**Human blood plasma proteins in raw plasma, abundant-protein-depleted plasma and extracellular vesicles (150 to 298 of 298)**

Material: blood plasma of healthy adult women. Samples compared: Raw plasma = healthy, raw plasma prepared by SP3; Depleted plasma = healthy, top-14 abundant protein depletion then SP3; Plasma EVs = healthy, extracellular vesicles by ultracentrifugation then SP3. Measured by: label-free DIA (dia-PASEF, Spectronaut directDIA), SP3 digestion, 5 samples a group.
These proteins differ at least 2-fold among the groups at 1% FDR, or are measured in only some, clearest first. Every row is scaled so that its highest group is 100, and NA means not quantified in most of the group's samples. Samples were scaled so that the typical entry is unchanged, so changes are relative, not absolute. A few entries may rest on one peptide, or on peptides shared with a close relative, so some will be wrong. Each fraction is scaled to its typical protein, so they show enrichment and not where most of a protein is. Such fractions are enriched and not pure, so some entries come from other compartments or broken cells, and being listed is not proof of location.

Kallistatin (SERPINA4) [P29622]: Raw plasma = 44, Depleted plasma = 100, Plasma EVs = 41; Alpha-1B-glycoprotein (A1BG) [P04217]: Raw plasma = 30, Depleted plasma = 100, Plasma EVs = 39; Complement C4-B (C4B) [P0C0L5]: Raw plasma = 32, Depleted plasma = 100, Plasma EVs = 82; Leucine-rich alpha-2-glycoprotein (LRG1) [P02750]: Raw plasma = 52, Depleted plasma = 100, Plasma EVs = 37; Cartilage oligomeric matrix protein (COMP) [P49747]: Raw plasma = NA, Depleted plasma = 100, Plasma EVs = 21; Complement factor B (CFB) [P00751]: Raw plasma = 40, Depleted plasma = 100, Plasma EVs = 44; Fibulin-5 (FBLN5) [Q9UBX5]: Raw plasma = 43, Depleted plasma = 22, Plasma EVs = 100; Plasma serine protease inhibitor (SERPINA5) [P05154]: Raw plasma = 49, Depleted plasma = 100, Plasma EVs = 37; Phosphoglycerate mutase 1 (PGAM1) [P18669]: Raw plasma = NA, Depleted plasma = 23, Plasma EVs = 100; Cholesteryl ester transfer protein (CETP) [P11597]: Raw plasma = 100, Depleted plasma = 28, Plasma EVs = 82; Transferrin receptor protein 1 (TFRC) [P02786]: Raw plasma = 32, Depleted plasma = 100, Plasma EVs = 54; Extracellular matrix protein 1 (ECM1) [Q16610]: Raw plasma = 43, Depleted plasma = 100, Plasma EVs = 33; Vascular cell adhesion protein 1 (VCAM1) [P19320]: Raw plasma = 32, Depleted plasma = 100, Plasma EVs = 26.
Complement C1r subcomponent-like protein (C1RL) [Q9NZP8]: Raw plasma = 38, Depleted plasma = 100, Plasma EVs = 39; Immunoglobulin heavy variable 2-26 (IGHV2-26) [A0A0B4J1V2]: Raw plasma = 28, Depleted plasma = NA, Plasma EVs = 100; Apolipoprotein L1 (APOL1) [O14791]: Raw plasma = 100, Depleted plasma = 31, Plasma EVs = 99; L-selectin (SELL) [P14151]: Raw plasma = 36, Depleted plasma = 100, Plasma EVs = 42; Rho GDP-dissociation inhibitor 1 (ARHGDIA) [P52565]: Raw plasma = NA, Depleted plasma = 22, Plasma EVs = 100; Lysosome-associated membrane glycoprotein 2 (LAMP2) [P13473]: Raw plasma = 79, Depleted plasma = 100, Plasma EVs = 35; Complement component C8 alpha chain (C8A) [P07357]: Raw plasma = 42, Depleted plasma = 100, Plasma EVs = 39; Desmoplakin (DSP) [P15924]: Raw plasma = 100, Depleted plasma = 26, Plasma EVs = NA; Phosphatidylinositol-glycan-specific phospholipase D (GPLD1) [P80108]: Raw plasma = 36, Depleted plasma = 100, Plasma EVs = 33; Alpha-2-HS-glycoprotein (AHSG) [P02765]: Raw plasma = 57, Depleted plasma = 100, Plasma EVs = 44; Gelsolin (GSN) [P06396]: Raw plasma = 40, Depleted plasma = 100, Plasma EVs = 41; Endoplasmin (HSP90B1) [P14625]: Raw plasma = NA, Depleted plasma = 27, Plasma EVs = 100; Inter-alpha-trypsin inhibitor heavy chain H4 (ITIH4) [Q14624]: Raw plasma = 94, Depleted plasma = 100, Plasma EVs = 48.
Vitamin K-dependent protein Z (PROZ) [P22891]: Raw plasma = 46, Depleted plasma = 100, Plasma EVs = 29; Hemopexin (HPX) [P02790]: Raw plasma = 100, Depleted plasma = 41, Plasma EVs = 52; Golgi-associated plant pathogenesis-related protein 1 (GLIPR2) [Q9H4G4]: Raw plasma = NA, Depleted plasma = 35, Plasma EVs = 100; Complement factor D (CFD) [P00746]: Raw plasma = 51, Depleted plasma = 100, Plasma EVs = 37; CD5 antigen-like (CD5L) [O43866]: Raw plasma = 45, Depleted plasma = 33, Plasma EVs = 100; Insulin-like growth factor-binding protein complex acid labile subunit (IGFALS) [P35858]: Raw plasma = 45, Depleted plasma = 100, Plasma EVs = 48; Zinc-alpha-2-glycoprotein (AZGP1) [P25311]: Raw plasma = 53, Depleted plasma = 100, Plasma EVs = 47; Bleomycin hydrolase (BLMH) [Q13867]: Raw plasma = 97, Depleted plasma = 33, Plasma EVs = 100; Immunoglobulin heavy variable 4-28 (IGHV4-28) [A0A0C4DH34]: Raw plasma = 100, Depleted plasma = NA, Plasma EVs = 38; Insulin-like growth factor-binding protein 3 (IGFBP3) [P17936]: Raw plasma = 51, Depleted plasma = 100, Plasma EVs = 39; Immunoglobulin kappa variable 1-27 (IGKV1-27) [A0A075B6S5]: Raw plasma = 32, Depleted plasma = NA, Plasma EVs = 100; Immunoglobulin kappa variable 1-12 (IGKV1-12/IGKV1D-12) [A0A0C4DH73]: Raw plasma = 18, Depleted plasma = NA, Plasma EVs = 100; Arginase-1 (ARG1) [P05089]: Raw plasma = NA, Depleted plasma = 32, Plasma EVs = 100.
Complement C3 (C3) [P01024]: Raw plasma = 100, Depleted plasma = 49, Plasma EVs = 87; Complement factor H-related protein 2 (CFHR2) [P36980]: Raw plasma = 55, Depleted plasma = 100, Plasma EVs = 45; Lymphatic vessel endothelial hyaluronic acid receptor 1 (LYVE1) [Q9Y5Y7]: Raw plasma = 77, Depleted plasma = 100, Plasma EVs = 40; Aminopeptidase N (ANPEP) [P15144]: Raw plasma = 37, Depleted plasma = 100, Plasma EVs = NA; Coagulation factor V (F5) [P12259]: Raw plasma = 39, Depleted plasma = 59, Plasma EVs = 100; Heat shock 70 kDa protein 1A (HSPA1A/HSPA1B) [P0DMV8]: Raw plasma = NA, Depleted plasma = 31, Plasma EVs = 100; Dopamine beta-hydroxylase (DBH) [P09172]: Raw plasma = 44, Depleted plasma = 100, Plasma EVs = 57; Lysozyme C (LYZ) [P61626]: Raw plasma = 75, Depleted plasma = 100, Plasma EVs = 42; Protein S100-A9 (S100A9) [P06702]: Raw plasma = 56, Depleted plasma = 38, Plasma EVs = 100; Immunoglobulin lambda variable 2-11 (IGLV2-11) [P01706]: Raw plasma = 100, Depleted plasma = NA, Plasma EVs = 29; Xaa-Pro dipeptidase (PEPD) [P12955]: Raw plasma = 100, Depleted plasma = 78, Plasma EVs = 42; Complement C1q subcomponent subunit B (C1QB) [P02746]: Raw plasma = 46, Depleted plasma = 100, Plasma EVs = 76; Mannan-binding lectin serine protease 2 (MASP2) [O00187]: Raw plasma = 46, Depleted plasma = 100, Plasma EVs = 76.
Procollagen C-endopeptidase enhancer 1 (PCOLCE) [Q15113]: Raw plasma = 43, Depleted plasma = 100, Plasma EVs = NA; Thyroxine-binding globulin (SERPINA7) [P05543]: Raw plasma = 51, Depleted plasma = 100, Plasma EVs = 48; ICOS ligand (ICOSLG) [O75144]: Raw plasma = 40, Depleted plasma = 100, Plasma EVs = NA; Adiponectin (ADIPOQ) [Q15848]: Raw plasma = 66, Depleted plasma = 100, Plasma EVs = 48; Inter-alpha-trypsin inhibitor heavy chain H3 (ITIH3) [Q06033]: Raw plasma = 56, Depleted plasma = 100, Plasma EVs = 49; Zinc finger protein basonuclin-2 (BNC2) [Q6ZN30]: Raw plasma = NA, Depleted plasma = 56, Plasma EVs = 100; Immunoglobulin heavy variable 1-3 (IGHV1-3) [A0A0C4DH29]: Raw plasma = 33, Depleted plasma = NA, Plasma EVs = 100; Interleukin-1 receptor accessory protein (IL1RAP) [Q9NPH3]: Raw plasma = 47, Depleted plasma = 100, Plasma EVs = NA; Thrombospondin-4 (THBS4) [P35443]: Raw plasma = NA, Depleted plasma = 100, Plasma EVs = 49; Immunoglobulin lambda variable 6-57 (IGLV6-57) [P01721]: Raw plasma = 48, Depleted plasma = NA, Plasma EVs = 100; Polymeric immunoglobulin receptor (PIGR) [P01833]: Raw plasma = 54, Depleted plasma = NA, Plasma EVs = 100; 2-hydroxyacylsphingosine 1-beta-galactosyltransferase (UGT8) [Q16880]: Raw plasma = 46, Depleted plasma = NA, Plasma EVs = 100; Immunoglobulin lambda variable 2-8 (IGLV2-8) [P01709]: Raw plasma = 100, Depleted plasma = NA, Plasma EVs = 55.
Immunoglobulin heavy variable 1-45 (IGHV1-45) [A0A0A0MS14]: Raw plasma = 100, Depleted plasma = NA, Plasma EVs = 54; Immunoglobulin lambda variable 1-51 (IGLV1-51) [P01701]: Raw plasma = 44, Depleted plasma = NA, Plasma EVs = 100; Immunoglobulin lambda variable 1-36 (IGLV1-36) [A0A0B4J1U3]: Raw plasma = 100, Depleted plasma = NA, Plasma EVs = 48; Serine/threonine-protein kinase LMTK2 (LMTK2) [Q8IWU2]: Raw plasma = 100, Depleted plasma = NA, Plasma EVs = 56; GAS2-like protein 3 (GAS2L3) [Q86XJ1]: Raw plasma = 100, Depleted plasma = NA, Plasma EVs = 54; Immunoglobulin kappa variable 1-5 (IGKV1-5) [P01602]: Raw plasma = 44, Depleted plasma = NA, Plasma EVs = 100; Immunoglobulin lambda variable 2-23 (IGLV2-23) [P01705]: Raw plasma = 100, Depleted plasma = NA, Plasma EVs = 52; RPA-related protein RADX (RADX) [Q6NSI4]: Raw plasma = 100, Depleted plasma = NA, Plasma EVs = 62; Immunoglobulin kappa variable 1D-16 (IGKV1D-16) [P01601]: Raw plasma = 100, Depleted plasma = NA, Plasma EVs = 54; Immunoglobulin epsilon heavy chain (P0DOX4): Raw plasma = 54, Depleted plasma = NA, Plasma EVs = 100; Immunoglobulin lambda variable 4-69 (IGLV4-69) [A0A075B6H9]: Raw plasma = 100, Depleted plasma = NA, Plasma EVs = 62; Immunoglobulin heavy variable 3-13 (IGHV3-13) [P01766]: Raw plasma = 100, Depleted plasma = NA, Plasma EVs = 64; Mannosyl-oligosaccharide 1,2-alpha-mannosidase IA (MAN1A1) [P33908]: Raw plasma = NA, Depleted plasma = 100, Plasma EVs = 62.
Gamma-glutamyl hydrolase (GGH) [Q92820]: Raw plasma = NA, Depleted plasma = 100, Plasma EVs = 62; SH2 domain-containing protein 3C (SH2D3C) [Q8N5H7]: Raw plasma = 100, Depleted plasma = 61, Plasma EVs = NA; Neural cell adhesion molecule 1 (NCAM1) [P13591]: Raw plasma = NA, Depleted plasma = 100, Plasma EVs = 68; Immunoglobulin kappa variable 6D-21 (IGKV6D-21) [A0A0A0MT36]: Raw plasma = 100, Depleted plasma = NA, Plasma EVs = 76; Out at first protein homolog (OAF) [Q86UD1]: Raw plasma = 71, Depleted plasma = 100, Plasma EVs = NA; E3 ubiquitin-protein ligase DCST1 (DCST1) [Q5T197]: Raw plasma = 100, Depleted plasma = NA, Plasma EVs = 69; Immunoglobulin kappa variable 6-21 (IGKV6-21) [A0A0C4DH24]: Raw plasma = 100, Depleted plasma = NA, Plasma EVs = 74; Immunoglobulin lambda variable 9-49 (IGLV9-49) [A0A0B4J1Y8]: Raw plasma = 100, Depleted plasma = NA, Plasma EVs = 76; Immunoglobulin heavy variable 3-74 (IGHV3-74) [A0A0B4J1X5]: Raw plasma = 67, Depleted plasma = NA, Plasma EVs = 100; Immunoglobulin lambda variable 8-61 (IGLV8-61) [A0A075B6I0]: Raw plasma = 100, Depleted plasma = NA, Plasma EVs = 76; Immunoglobulin heavy variable 6-1 (IGHV6-1) [A0A0B4J1U7]: Raw plasma = 78, Depleted plasma = NA, Plasma EVs = 100; Immunoglobulin kappa variable 2-40 (IGKV2-40/IGKV2D-40) [A0A087WW87]: Raw plasma = 100, Depleted plasma = NA, Plasma EVs = 75; Immunoglobulin lambda variable 7-46 (IGLV7-46) [A0A075B6I9]: Raw plasma = 100, Depleted plasma = NA, Plasma EVs = 80.
Immunoglobulin lambda variable 5-45 (IGLV5-45) [A0A087WSX0]: Raw plasma = 81, Depleted plasma = NA, Plasma EVs = 100; Immunoglobulin lambda variable 3-27 (IGLV3-27) [P01718]: Raw plasma = 100, Depleted plasma = NA, Plasma EVs = 86; Phospholipid-transporting ATPase ABCA1 (ABCA1) [O95477]: Raw plasma = 100, Depleted plasma = NA, Plasma EVs = 83; Immunoglobulin lambda variable 3-10 (IGLV3-10) [A0A075B6K4]: Raw plasma = 100, Depleted plasma = NA, Plasma EVs = 86; Immunoglobulin lambda variable 3-19 (IGLV3-19) [P01714]: Raw plasma = 100, Depleted plasma = NA, Plasma EVs = 89; Immunoglobulin lambda variable 1-40 (IGLV1-40) [P01703]: Raw plasma = 100, Depleted plasma = NA, Plasma EVs = 90; Fat storage-inducing transmembrane protein 1 (FITM1) [A5D6W6]: Raw plasma = 91, Depleted plasma = 100, Plasma EVs = NA; Sperm microtubule inner protein 8 (SPMIP8) [Q6URK8]: Raw plasma = 91, Depleted plasma = 100, Plasma EVs = NA; Immunoglobulin heavy variable 3-73 (IGHV3-73) [A0A0B4J1V6]: Raw plasma = 100, Depleted plasma = NA, Plasma EVs = 94; Immunoglobulin kappa variable 2-28 (IGKV2-28/IGKV2D-28) [A0A075B6P5]: Raw plasma = 100, Depleted plasma = NA, Plasma EVs = 92; Immunoglobulin kappa joining 1 (IGKJ1) [A0A0A0MT89]: Raw plasma = 100, Depleted plasma = NA, Plasma EVs = 93; Integrin alpha-L (ITGAL) [P20701]: Raw plasma = NA, Depleted plasma = 100, Plasma EVs = 94; Hemoglobin subunit delta (HBD) [P02042]: Raw plasma = 100, Depleted plasma = NA, Plasma EVs = 95.
Immunoglobulin heavy variable 3-43 (IGHV3-43) [A0A0B4J1X8]: Raw plasma = 98, Depleted plasma = NA, Plasma EVs = 100; RNA-binding protein 34 (RBM34) [P42696]: Raw plasma = NA, Depleted plasma = 100, Plasma EVs = NA; Septin-9 (SEPTIN9) [Q9UHD8]: Raw plasma = NA, Depleted plasma = NA, Plasma EVs = 100; Amine oxidase [copper-containing] 3 (AOC3) [Q16853]: Raw plasma = NA, Depleted plasma = 100, Plasma EVs = NA; Noelin (OLFM1) [Q99784]: Raw plasma = NA, Depleted plasma = 100, Plasma EVs = NA; Protein 4.1 (EPB41) [P11171]: Raw plasma = NA, Depleted plasma = NA, Plasma EVs = 100; Cell surface glycoprotein MUC18 (MCAM) [P43121]: Raw plasma = NA, Depleted plasma = 100, Plasma EVs = NA; Rho GTPase-activating protein 4 (ARHGAP4) [P98171]: Raw plasma = NA, Depleted plasma = NA, Plasma EVs = 100; Basement membrane-specific heparan sulfate proteoglycan core protein (HSPG2) [P98160]: Raw plasma = NA, Depleted plasma = 100, Plasma EVs = NA; Spectrin beta chain, non-erythrocytic 1 (SPTBN1) [Q01082]: Raw plasma = NA, Depleted plasma = NA, Plasma EVs = 100; Di-N-acetylchitobiase (CTBS) [Q01459]: Raw plasma = NA, Depleted plasma = 100, Plasma EVs = NA; Collagen alpha-1(I) chain (COL1A1) [P02452]: Raw plasma = NA, Depleted plasma = 100, Plasma EVs = NA; Endothelial protein C receptor (PROCR) [Q9UNN8]: Raw plasma = NA, Depleted plasma = 100, Plasma EVs = NA.
Alpha-N-acetylglucosaminidase (NAGLU) [P54802]: Raw plasma = NA, Depleted plasma = 100, Plasma EVs = NA; Nesprin-1 (SYNE1) [Q8NF91]: Raw plasma = 100, Depleted plasma = NA, Plasma EVs = NA; Ladinin-1 (LAD1) [O00515]: Raw plasma = NA, Depleted plasma = 100, Plasma EVs = NA; Thyroid hormone receptor-associated protein 3 (THRAP3) [Q9Y2W1]: Raw plasma = NA, Depleted plasma = 100, Plasma EVs = NA; Nucleoporin NUP188 (NUP188) [Q5SRE5]: Raw plasma = NA, Depleted plasma = 100, Plasma EVs = NA; Caspase recruitment domain-containing protein 9 (CARD9) [Q9H257]: Raw plasma = 100, Depleted plasma = NA, Plasma EVs = NA; Ras-related protein Rab-35 (RAB35) [Q15286]: Raw plasma = NA, Depleted plasma = NA, Plasma EVs = 100; Fibrous sheath-interacting protein 2 (FSIP2) [Q5CZC0]: Raw plasma = 100, Depleted plasma = NA, Plasma EVs = NA; Phosphatidylinositol 4,5-bisphosphate 3-kinase catalytic subunit delta isoform (PIK3CD) [O00329]: Raw plasma = 100, Depleted plasma = NA, Plasma EVs = NA; Large ribosomal subunit protein eL32 (RPL32) [P62910]: Raw plasma = NA, Depleted plasma = 100, Plasma EVs = NA; Probable non-functional immunoglobulin heavy variable 3-16 (IGHV3-16) [A0A0C4DH30]: Raw plasma = 100, Depleted plasma = NA, Plasma EVs = NA; Spectrin alpha chain, erythrocytic 1 (SPTA1) [P02549]: Raw plasma = NA, Depleted plasma = NA, Plasma EVs = 100; Spectrin beta chain, erythrocytic (SPTB) [P11277]: Raw plasma = NA, Depleted plasma = NA, Plasma EVs = 100.
Actin-related protein 2/3 complex subunit 3 (ARPC3) [O15145]: Raw plasma = NA, Depleted plasma = NA, Plasma EVs = 100; Solute carrier family 2, facilitated glucose transporter member 1 (SLC2A1) [P11166]: Raw plasma = NA, Depleted plasma = NA, Plasma EVs = 100; Guanine nucleotide-binding protein G(i) subunit alpha-2 (GNAI2) [P04899]: Raw plasma = NA, Depleted plasma = NA, Plasma EVs = 100; Transitional endoplasmic reticulum ATPase (VCP) [P55072]: Raw plasma = NA, Depleted plasma = NA, Plasma EVs = 100; Immunoglobulin lambda-like polypeptide 1 (IGLL1) [P15814]: Raw plasma = 100, Depleted plasma = NA, Plasma EVs = NA; Uncharacterized protein C18orf63 (C18orf63) [Q68DL7]: Raw plasma = 100, Depleted plasma = NA, Plasma EVs = NA; 3'-5' RNA helicase YTHDC2 (YTHDC2) [Q9H6S0]: Raw plasma = NA, Depleted plasma = 100, Plasma EVs = NA; Mannosyl-oligosaccharide 1,2-alpha-mannosidase IC (MAN1C1) [Q9NR34]: Raw plasma = NA, Depleted plasma = 100, Plasma EVs = NA; Stomatin (STOM) [P27105]: Raw plasma = NA, Depleted plasma = NA, Plasma EVs = 100; Triple functional domain protein (TRIO) [O75962]: Raw plasma = 100, Depleted plasma = NA, Plasma EVs = NA; Rho-related GTP-binding protein RhoC (RHOC) [P08134]: Raw plasma = NA, Depleted plasma = NA, Plasma EVs = 100; (E3-independent) E2 ubiquitin-conjugating enzyme (UBE2O) [Q9C0C9]: Raw plasma = NA, Depleted plasma = NA, Plasma EVs = 100; Ammonium transporter Rh type A (RHAG) [Q02094]: Raw plasma = NA, Depleted plasma = NA, Plasma EVs = 100.
Calcium-independent phospholipase A2-gamma (PNPLA8) [Q9NP80]: Raw plasma = NA, Depleted plasma = NA, Plasma EVs = 100; Probable non-functional immunoglobulinn kappa variable 1-37 (IGKV1-37/IGKV1D-37) [A0A075B6S9]: Raw plasma = 100, Depleted plasma = NA, Plasma EVs = NA; Plexin-D1 (PLXND1) [Q9Y4D7]: Raw plasma = NA, Depleted plasma = 100, Plasma EVs = NA; Protein 4.2 (EPB42) [P16452]: Raw plasma = NA, Depleted plasma = NA, Plasma EVs = 100; Histone-lysine N-methyltransferase 2C (KMT2C) [Q8NEZ4]: Raw plasma = NA, Depleted plasma = 100, Plasma EVs = NA; F-box/LRR-repeat protein 5 (FBXL5) [Q9UKA1]: Raw plasma = 100, Depleted plasma = NA, Plasma EVs = NA.